## Lipid levels in mouse OT-I CD8+ T cells given choline, phosphocholine or phosphoethanolamine for 1 to 5 days

Activated OT-I CD8+ T cells were expanded in RPMI with IL-2. For the final 1, 3 or 5 days before harvest on day 7, the medium was supplemented with choline, phosphocholine or phosphoethanolamine (pEtn) at the concentrations found in a medium modelled on tumour interstitial fluid. Phosphocholine and pEtn are the first intermediates of the CDP-choline and CDP-ethanolamine (Kennedy) pathways. In the last step of these pathways, diacylglycerol or alkyl-acylglycerol is combined with the activated head group to make PC or PE.

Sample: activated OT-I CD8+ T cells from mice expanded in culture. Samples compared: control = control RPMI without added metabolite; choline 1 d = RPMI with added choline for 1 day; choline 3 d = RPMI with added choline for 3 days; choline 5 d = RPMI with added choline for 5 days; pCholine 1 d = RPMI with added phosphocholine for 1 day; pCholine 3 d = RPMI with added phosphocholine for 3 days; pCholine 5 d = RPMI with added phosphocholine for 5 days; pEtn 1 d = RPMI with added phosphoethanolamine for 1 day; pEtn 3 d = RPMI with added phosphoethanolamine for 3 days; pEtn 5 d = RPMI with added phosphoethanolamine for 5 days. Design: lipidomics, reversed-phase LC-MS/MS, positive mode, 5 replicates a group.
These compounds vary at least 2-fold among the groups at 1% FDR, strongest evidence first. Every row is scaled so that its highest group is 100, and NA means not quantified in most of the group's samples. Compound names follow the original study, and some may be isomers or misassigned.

compound,control,choline 1 d,choline 3 d,choline 5 d,pCholine 1 d,pCholine 3 d,pCholine 5 d,pEtn 1 d,pEtn 3 d,pEtn 5 d
PC O-16:2_24:4,55,82,100,70,78,98,56,7,6,3
PC O-36:0,56,88,89,70,87,100,60,5,5,4
PC O-18:0_22:5,48,73,87,56,72,100,47,8,8,5
PC O-18:1_20:4,69,84,100,67,85,99,56,11,10,5
PC O-40:2,45,74,92,84,68,100,73,10,8,6
PC O-18:0_16:0,40,62,80,68,60,100,62,7,8,6
PC O-18:3_22:5,62,85,91,62,81,100,70,9,8,5
PC O-36:4,87,93,100,63,100,97,54,13,11,6
PC O-18:0_20:3,75,92,93,71,89,100,61,12,11,7
PC O-18:0_20:4,62,82,99,54,81,100,49,11,11,6
PC O-36:3,90,100,80,62,96,75,48,14,11,7
PC O-18:1_22:6,60,81,89,66,75,100,56,13,13,7
PE O-16:0_18:1,8,9,8,10,9,11,11,100,73,93
PE O-18:2_18:2,14,15,8,10,17,10,10,100,47,63
PE O-16:0_20:5,13,15,6,7,17,7,8,100,45,57
PC O-33:0,44,69,82,60,65,100,51,11,11,8
PC O-38:1,48,71,85,82,67,100,78,13,11,9
PE O-36:2,7,8,10,11,9,11,10,76,72,100
PC O-40:4,38,67,96,61,58,100,48,5,7,4
PC O-18:0_22:6,54,79,90,56,75,100,49,11,13,7
PE 16:0_16:1,12,11,10,12,11,12,12,100,82,72
PE P-18:1_20:2 or PE O-18:2_20:2,15,14,10,10,18,11,12,100,80,99
SM 36:0;O2,14,11,13,10,12,14,9,35,100,84
PC O-17:0_18:1,76,87,94,99,86,100,84,21,16,11
PE P-16:0_16:1,9,6,9,15,7,9,17,72,100,88
DG 16:0_20:3,95,90,75,67,100,76,61,16,18,11
PC O-16:0_16:0,53,80,90,84,78,100,77,18,16,12
PC O-18:3_18:0,83,90,91,100,89,86,96,30,15,12
PE O-36:1,10,11,13,14,12,15,15,70,74,100
PE O-16:0_20:3,8,11,11,8,10,14,14,100,47,58
PE 2:0_30:2,13,10,10,15,12,13,16,92,100,86
SM 40:1;O3,14,11,17,22,13,21,26,73,99,100
PC O-20:5_18:0,89,99,99,71,100,83,50,12,14,8
SM 40:0;O2,12,10,13,9,12,16,8,34,100,74
PE 34:2,19,18,14,16,19,16,16,100,70,59
SM 38:0;O2,11,8,7,7,9,8,6,32,100,88
PE 18:0_18:1,23,21,16,17,21,18,17,72,100,92
PC O-18:1_18:1,72,76,86,97,72,90,100,27,18,15
LPE 18:0,20,16,8,10,17,7,10,100,57,56
PE 16:0_18:1,22,20,16,19,21,17,20,99,100,93
PC O-16:0_18:2,96,100,93,96,95,94,93,31,22,16
PE 18:1_18:1,16,16,19,20,17,22,22,67,100,93
DG 16:0_18:2,86,100,63,69,92,74,67,20,17,12
PE 17:1_18:1,17,18,17,16,18,20,17,83,100,79
DG 18:1_18:2,88,95,79,74,100,83,71,17,25,18
PE 16:1_18:1,15,14,16,19,15,19,22,84,100,92
PE 18:0_18:2,25,23,18,17,23,18,17,96,100,82
SM 41:1;O3,13,12,22,24,14,26,28,52,100,90
PE O-18:1_20:3,17,16,23,22,17,26,26,68,100,87
DG 14:0_16:0,97,87,58,69,100,62,64,28,22,15
PC O-38:4,98,100,91,90,100,93,81,10,8,5
PE 18:1_18:2,21,21,19,18,23,22,19,100,96,76
SM 39:1;O3,13,11,16,21,10,22,24,73,100,100
PE P-17:0_20:4,100,75,48,44,82,52,44,12,7,6
PC O-18:0_18:1,72,84,88,97,80,100,97,26,22,19
PC O-31:0,63,83,87,77,85,100,65,28,23,17
TG O-13:0_16:0_3:0,100,75,35,54,77,38,46,25,16,12
PE O-18:0_20:3,13,18,19,14,20,24,14,100,71,95
PC O-34:1,75,81,94,98,81,100,97,29,27,21
PE P-18:1_18:1,24,20,28,34,22,32,36,70,96,100
SM 42:0;O2,13,14,18,12,15,24,12,29,100,81
PE 18:0_22:5,37,33,26,20,34,27,19,84,100,69
PC O-33:1,84,87,92,89,89,100,80,37,30,23
LPC O-16:0,98,93,63,81,100,68,79,39,20,19
PE O-40:7,17,27,16,18,29,16,15,100,76,98
PE 18:0_22:6,45,38,22,19,42,22,19,87,100,62
DG 17:1_18:1,95,95,70,73,100,68,74,17,22,16
SM 42:2;O3,13,20,26,29,21,29,26,64,100,87
PE O-20:2_20:4,27,32,17,18,37,20,17,100,77,100
PE 22:6_16:0,40,36,19,20,38,19,21,100,91,58
PC O-32:1,80,81,94,92,83,100,93,41,34,25
DG 18:0_18:2,100,86,75,63,91,71,67,24,26,21
PE 16:0_20:5,36,33,16,19,36,14,19,100,67,49
PC O-35:2,95,100,89,90,90,88,87,39,28,21
PE 24:0_18:1,16,15,19,22,20,27,23,55,100,84
DG 18:1_22:6,73,85,87,77,100,85,65,18,30,23
TG O-11:0_22:6_19:0,98,88,77,68,100,96,75,28,36,17
SM 34:0;O2,26,23,25,23,29,30,21,54,100,82
DG 17:0_18:1,100,82,62,69,100,71,68,20,22,15
DG 18:1_22:5,79,82,86,73,100,78,67,17,35,21
TG O-36:2_22:5,84,88,76,62,98,100,74,22,27,14
DG 16:1_18:1,100,80,74,86,98,67,87,26,30,23
SM 42:1;O3,19,19,23,32,23,34,35,53,100,92
HexCer 18:2;O2/24:1,85,100,60,65,87,57,65,37,19,18
DG 16:0_22:5,95,88,80,71,100,69,63,23,28,20
PE 20:5_18:0,54,48,25,26,53,22,26,93,100,73
PE 16:0_20:4,49,44,24,27,45,25,28,100,71,53
DG 18:1_22:1,86,95,81,90,100,68,100,28,33,32
PC O-38:6,76,100,83,69,93,85,57,14,16,11
TG 12:0_12:0_16:0,18,21,36,23,21,40,25,65,100,44
TG O-18:0_16:0_22:6,90,85,75,65,92,100,80,27,36,17
SM 32:0;O2,26,25,35,24,28,41,24,40,100,67
SM 38:1;O2,24,29,29,29,30,30,26,65,100,93
TG 12:0_14:0_16:0,29,26,32,27,29,37,31,84,100,56
PE O-17:1_20:3,28,30,19,24,31,16,17,100,84,86
PE 18:1_24:1,23,28,31,41,32,50,52,55,100,88
PE 20:5_18:1,40,44,31,32,44,32,33,74,100,72
PE O-18:0_22:5,33,39,28,23,47,32,27,93,86,100
TG O-5:0_16:0_12:1,100,79,73,59,92,45,59,21,24,26
SM 36:3;O2,27,28,37,25,28,44,28,52,100,87
LPE 18:1,21,22,20,22,21,21,24,100,95,91
SM 40:1;O2,33,37,37,34,41,43,31,69,100,92
SM 42:1;O2,27,31,40,34,35,46,33,54,100,94
PC 16:0_20:5,100,90,42,41,97,43,36,37,44,27
MePC 42:2,18,31,49,26,20,50,34,39,100,67
Cer 18:2;O/16:0,98,100,48,62,85,42,61,52,23,24
MePC 40:1,27,37,28,27,28,34,36,89,100,81
SPB 18:1;O2,100,93,40,47,81,37,42,44,35,28
SM 36:1;O2,36,41,37,40,43,40,34,68,100,91
SM 44:4;O2,28,29,41,33,35,50,35,56,100,97
SPB 18:2;O2,100,93,44,50,82,39,46,45,38,30
PE 20:4_18:0,81,74,39,40,76,41,35,89,100,69
Cer 18:3;O/16:0,88,100,58,53,94,53,50,40,36,28
MePC 42:3,22,29,79,53,28,100,56,34,92,55
PE O-38:1,22,28,30,32,31,38,32,64,72,100
Hex2Cer 18:1;O2/22:0,100,63,21,20,60,14,20,55,22,18
PC 40:4,84,90,83,59,100,96,46,35,53,27
SM 37:1;O2,37,45,39,40,48,42,32,71,100,92
PC 16:1_18:2,100,96,55,55,96,47,41,46,50,29
Hex2Cer 18:1;O2/16:0,100,73,30,27,69,20,26,47,20,15
DG 16:0_24:0,100,73,21,48,95,28,45,55,32,28
PC 36:0,83,93,44,47,100,48,44,45,43,33
TG 14:0_14:0_15:0,42,38,43,34,44,49,41,91,100,60
PE 20:4_18:1,52,53,38,40,57,41,41,81,100,66
Cer 18:0;O2/22:0,100,62,29,26,73,29,28,43,78,45
DG 18:0_22:5,90,88,87,62,100,79,55,26,42,36
TG 16:0_18:1_22:4,40,47,71,56,50,100,67,25,62,37
SM 43:4;O3,40,32,35,36,41,37,39,65,100,84
SM 39:1;O2,45,50,43,40,56,46,32,76,100,81
TG 16:0_18:1_15:2,28,27,40,34,31,48,38,40,100,45
Cer 18:2;O/24:1,100,98,65,80,89,64,78,50,40,38
SM 44:2;O2,30,38,51,48,43,59,49,51,100,96
CAR 15:0,77,100,81,59,80,76,52,58,54,30
DG 18:0_20:3,88,84,97,63,100,95,65,27,34,31
MePC 40:3,25,35,55,52,37,100,63,26,56,27
SM 38:2;O2,38,46,38,43,50,41,39,73,100,90
TG 14:0_14:0_16:0,43,41,37,40,43,50,49,100,91,66
SM 38:4;O2,35,37,38,40,39,39,35,62,100,97
Cer 18:0;O2/24:0,98,69,38,28,71,36,32,49,100,69
TG 16:0_18:1_20:3,36,47,74,54,45,100,73,30,59,44
PC 16:0_20:4,95,92,54,49,100,59,43,45,60,32
TG 14:0_14:0_16:1,35,30,45,35,33,52,41,62,100,53
PC 26:3_10:0,100,98,60,61,100,64,60,58,61,43
Coenzyme Q8,32,49,55,61,40,63,66,41,86,100
PC 16:0_18:0,83,98,58,64,100,62,61,54,57,44
CAR 16:1,76,100,93,61,89,92,48,53,54,26
HexCer 19:2;O2/24:1,48,43,49,31,50,59,42,54,100,51
PC 18:0_22:5,83,93,82,54,100,80,45,33,58,33
TG 18:1_19:1_18:2,40,50,72,59,47,100,75,31,73,51
CAR 18:0,65,70,44,36,57,40,36,74,100,68
PC 16:0_16:0,77,96,75,74,100,73,71,58,54,40
Cer 18:0;O2/23:0,100,80,45,33,82,47,40,57,91,48
SM 41:1;O2,43,51,54,44,57,58,37,74,100,85
Hex2Cer 18:1;O2/24:1,100,71,30,34,65,23,36,49,22,20
PE 14:0_20:4,61,71,54,44,75,58,42,100,98,57
PC 18:0_20:4,100,91,73,48,100,82,38,38,64,35
TG 18:0_24:0_18:1,22,27,33,31,36,42,49,59,77,100
PC 16:0_22:6,91,97,66,52,100,66,46,52,64,39
Hex2Cer 18:1;O2/24:0,100,70,30,30,69,24,30,57,37,30
DG 30:0_20:4,69,58,77,70,67,100,62,41,63,25
PC 36:5,94,97,66,56,100,64,45,62,64,43
CAR 16:0,96,100,62,69,85,63,61,73,67,37
PC 23:2_11:1,73,88,75,81,100,84,82,62,53,43
TG 16:0_16:0_20:4,50,54,74,61,55,100,68,39,76,46
PC 18:1_20:3,91,97,68,67,100,72,57,53,63,46
TG 18:0_18:1_24:4,26,56,72,56,31,100,67,28,61,46
PC 18:1_20:4,84,92,60,59,100,70,54,46,60,38
TG 16:1_18:1_20:1,57,56,85,81,59,100,97,42,88,70
PC 20:5_20:0,92,99,81,68,100,84,59,52,71,42
MePC 32:4,40,47,48,48,51,63,53,80,100,78
TG 18:1_18:1_19:1,51,49,76,68,52,100,84,35,76,55
PC 33:0,81,94,65,56,100,66,52,59,59,45
PC 18:1_19:2,100,90,57,56,85,65,52,61,68,41
TG 14:0_16:0_16:0,59,51,36,49,56,46,62,100,77,66
TG 17:1_18:1_18:1,51,51,72,61,53,100,72,40,76,53
SM 43:4;O2,43,53,52,43,55,63,47,81,100,87
Cer 19:2;O2/24:0,87,88,55,49,100,62,42,75,75,60
Cer 18:0;O/16:0,100,77,52,82,79,51,86,54,38,36
Cer 18:2;O/23:1,78,100,83,59,97,90,52,47,64,43
TG 14:0_16:1_16:1,38,35,52,40,38,64,51,59,100,52
CAR 18:1,80,100,77,69,82,75,61,46,66,45
TG 18:1_18:1_24:1,34,37,70,60,41,89,86,37,100,81
PE O-18:0_22:4,42,46,54,35,64,72,49,85,81,100
PE O-16:0_22:4,44,55,46,40,60,68,38,100,79,79
Cer 18:3;O/24:0,80,92,53,45,100,52,44,72,60,40
TG 20:0_14:1_26:1,31,32,50,46,38,65,68,43,100,93
TG O-20:3_14:0_16:0,84,71,84,55,72,75,100,37,57,23
Cer 18:2;O/22:0,100,93,48,57,87,47,55,83,58,56
TG 16:0_16:0_26:1,28,36,40,39,43,52,60,71,80,100
TG 16:0_18:1_24:1,34,35,52,49,39,66,72,45,100,90
PC 18:0_22:6,83,92,71,49,100,73,43,45,69,42
TG 18:1_20:3_22:5,47,57,72,64,67,100,51,39,70,34
PE O-18:0_20:2,49,51,76,86,53,95,94,64,100,97
TG 14:0_14:0_22:6,43,43,49,36,46,56,41,48,100,47
PC 18:1_20:5,82,96,75,75,89,100,84,48,62,46
TG 18:1_20:1_22:5,65,73,89,75,75,100,85,41,100,71
TG 18:1_18:2_22:6,51,59,81,55,67,100,56,45,77,34
TG 18:1_19:1_22:5,47,51,70,47,64,100,54,30,80,46
TG 18:0_18:1_22:6,58,57,73,62,64,99,75,40,100,64
TG O-18:0_18:0_22:5,90,83,70,67,100,100,78,33,63,30
Cer 18:0;O2/26:0,85,63,33,38,73,37,40,52,100,48
TG 14:0_16:0_20:4,39,48,67,60,54,100,64,54,90,54
TG 18:0_18:0_18:1,49,42,37,44,47,49,61,63,91,100
Cer 18:0;O2/16:0,100,76,42,50,79,42,51,58,56,44
TG 18:1_20:1_22:6,47,48,65,54,56,100,62,35,92,51
PC 24:0_18:1,63,69,55,44,77,61,59,100,98,97
TG 18:1_18:1_22:1,42,42,71,66,46,86,88,41,100,82
TG 18:0_20:0_18:1,36,43,42,45,49,56,66,77,98,100
HexCer 42:4;O2,100,90,48,56,88,42,59,96,58,57
Cer 18:0;O2/24:1,56,50,42,34,47,49,42,34,100,40
MePC 50:15,48,50,59,62,57,77,69,80,94,100
SM 43:2;O2,47,52,67,54,62,76,51,75,100,93
Cer 18:3;O/24:1,71,100,84,60,93,85,55,48,63,44
TG 18:1_18:1_20:2,55,47,82,68,62,100,84,40,84,53
TG 18:0_18:1_20:1,46,42,55,58,45,68,80,47,100,93
Cer 18:0;O/24:1,57,68,81,100,65,80,94,49,63,72
PC 15:0_16:0,81,100,68,58,92,63,45,56,63,38
TG 17:1_18:1_24:1,38,48,72,51,47,94,82,46,100,74
TG 16:0_18:0_18:1,61,52,47,55,55,60,73,72,91,100
TG 16:1_16:1_22:6,51,60,96,61,79,100,68,64,95,38
TG 16:0_22:5_22:6,51,62,87,53,71,100,47,45,92,36
DG 18:1_20:2,66,64,63,100,74,68,85,41,48,41
MePC 40:5,46,51,80,86,57,74,66,63,92,100
Cer 18:0;O/18:0,82,74,59,89,77,50,85,72,79,100
TG 16:0_18:0_21:1,46,52,52,48,60,64,65,73,100,98
CE 22:6,81,85,51,58,100,46,67,76,78,69
TG 14:0_16:0_18:0,73,77,46,71,82,51,89,100,65,69

Ether-linked PC species (PC O-) drop to between about a twentieth and a third of their highest level in all three pEtn groups. Ether-linked and diacyl PE species peak in those same groups. Choline and phosphocholine leave the PE species close to the untreated control and do not lower the PC O- species, which tend to be higher than control, most often after 3 days. So the shift is specific to pEtn among the three metabolites tested, and it is already present after one day.